# Metabolite profile of human lung cancer cells over time in serum-free medium with or without TGF-β, and with fetal calf serum

Human lung cancer cells were kept in serum-free medium with or without the cytokine TGF-β and sampled from 0 to 72 hours. For comparison, cells were also grown for 72 hours in medium with fetal calf serum, with or without TGF-β. TGF-β is a growth factor that can push epithelial cancer cells toward a more mesenchymal, migratory state (epithelial–mesenchymal transition), which is accompanied by metabolic rewiring. Small molecules were measured by liquid chromatography–mass spectrometry in positive ion mode.

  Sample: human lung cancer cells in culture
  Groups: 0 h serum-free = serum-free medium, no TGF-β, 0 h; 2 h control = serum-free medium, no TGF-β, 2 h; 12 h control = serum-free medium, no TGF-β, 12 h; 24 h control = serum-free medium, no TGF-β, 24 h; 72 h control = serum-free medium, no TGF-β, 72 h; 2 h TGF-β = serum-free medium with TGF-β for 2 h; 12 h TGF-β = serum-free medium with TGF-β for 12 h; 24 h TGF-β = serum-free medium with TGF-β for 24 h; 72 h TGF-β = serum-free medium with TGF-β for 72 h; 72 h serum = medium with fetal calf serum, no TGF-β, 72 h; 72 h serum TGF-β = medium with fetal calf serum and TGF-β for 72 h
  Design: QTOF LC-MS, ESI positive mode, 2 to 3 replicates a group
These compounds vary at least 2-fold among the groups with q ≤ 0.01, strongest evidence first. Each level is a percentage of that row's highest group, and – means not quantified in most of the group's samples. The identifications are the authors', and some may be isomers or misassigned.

compound,0 h serum-free,2 h control,12 h control,24 h control,72 h control,2 h TGF-β,12 h TGF-β,24 h TGF-β,72 h TGF-β,72 h serum,72 h serum TGF-β
Isovalerylcarnitine (tentative),1,1,1,3,10,<1,<1,2,8,100,94
CAR 3:0 or CAR 3:0 (tentative),<1,1,<1,<1,<1,<1,<1,<1,<1,100,54
Acetylcarnitine,<1,1,<1,1,4,<1,<1,1,3,100,44
CAR 4:0 (tentative),1,1,1,2,4,1,<1,1,3,100,30
S-Adenosylhomocysteine,<1,<1,2,7,13,<1,<1,3,5,100,17
CDP-choline,3,3,3,3,8,3,3,3,4,100,8
Alanine,5,6,4,11,24,7,5,6,12,100,39
LPC 20:4 or LPC 20:4 (tentative),5,3,8,16,20,2,7,15,12,100,90
3'-CMP,2,9,3,5,11,4,2,4,7,100,21
LPC 18:1 (tentative) or LPC 18:1,7,5,9,20,31,3,12,25,12,96,100
Taurine,9,9,8,16,15,8,9,13,14,100,58
Pantothenic acid,22,13,15,16,12,11,20,14,11,100,69
LPC 16:0,12,7,11,18,14,5,15,23,8,78,100
Citric acid,12,12,11,34,100,13,17,28,74,67,71
LPC 16:1 (tentative),10,7,5,20,17,4,14,23,31,68,100
Homocysteine,16,9,7,7,8,13,5,7,8,98,100
LPC 22:6 or LPC 22:6 (tentative),13,8,8,18,12,5,18,26,15,100,76
SM with a 18:0 acyl chain or SM with a 18:0 acyl chain (tentative),8,6,4,11,6,4,6,11,10,98,100
NAD+,23,22,21,37,59,20,32,36,57,100,53
4-Aminobenzoic acid,100,60,83,55,15,62,85,58,17,25,42
5'-Methylthioadenosine,29,26,33,47,78,22,35,38,54,100,45
Pterin,3,7,24,100,64,10,34,49,87,33,21
CAR 18:0 (tentative),6,9,15,7,8,7,10,11,11,100,97
Pyridoxal,5,15,6,14,53,8,5,20,51,100,9
Kynurenine,32,18,18,19,15,19,23,20,17,90,100
N-Acetylglutamic acid,21,18,18,21,25,13,23,35,27,100,47
Hippuric acid,40,23,41,62,77,21,52,72,100,80,98
SM with a 16:0 acyl chain (tentative),15,11,9,27,20,6,11,26,23,100,95
"2,4-Dihydroxyacetophenone or 2',4'-Dihydroxyacetophenone",82,100,83,77,42,98,91,62,41,9,31
dAMP,4,3,9,17,5,6,13,12,4,100,37
Methyl jasmonate,89,88,100,70,61,86,93,84,62,23,19
Spermidine,12,15,4,11,35,6,6,6,14,100,55
Asparagine,100,57,59,57,20,40,78,58,31,13,17
2-Hydroxyphenylacetic acid,79,100,85,78,42,98,90,64,42,10,31
Deoxyguanosine,23,14,7,26,62,14,28,25,52,100,51
LPC 14:0 or LPC 14:0 (tentative),10,9,12,22,16,6,15,23,18,36,100
Guanosine,25,14,6,32,66,12,33,32,60,100,55
gamma-Glutamylisoleucine (tentative),17,21,12,21,41,13,25,12,18,100,23
CMP,6,7,14,15,17,11,11,15,50,100,79
Pyroglutamic acid,100,55,70,79,69,46,93,76,84,28,34
Nicotinamide,47,40,42,52,48,30,33,31,25,100,91
Boc-Asn,100,71,80,84,54,68,97,86,73,26,49
C-Glycosyltryptophan (tentative),100,32,42,35,13,25,62,42,17,18,40
Lumichrome,55,44,100,38,27,46,79,36,25,18,14
Valine,100,50,54,53,21,38,75,57,29,15,54
Hexose,100,56,67,67,34,50,78,72,43,30,59
Glutamine,100,64,74,68,39,55,74,75,44,24,45
N-Acetylmethionine,61,55,61,67,100,44,66,56,93,17,25
Phosphocholine,38,37,47,84,75,35,46,64,75,100,40
Dihydrothymine (tentative) or Dihydrothymine,53,28,46,62,100,33,51,60,75,60,45
Folic acid,100,52,72,59,40,48,81,61,42,31,39

Cells grown with serum show by far the highest levels of short-chain acylcarnitines, lysophosphatidylcholines, sphingomyelins, taurine and pantothenic acid. Part of this may come from uptake of serum lipids and nutrients, or from serum carried over into the samples, rather than from the cells' own metabolism. Under serum-free conditions, citric acid rises over 72 hours with or without TGF-β, mostly after the first 12 hours.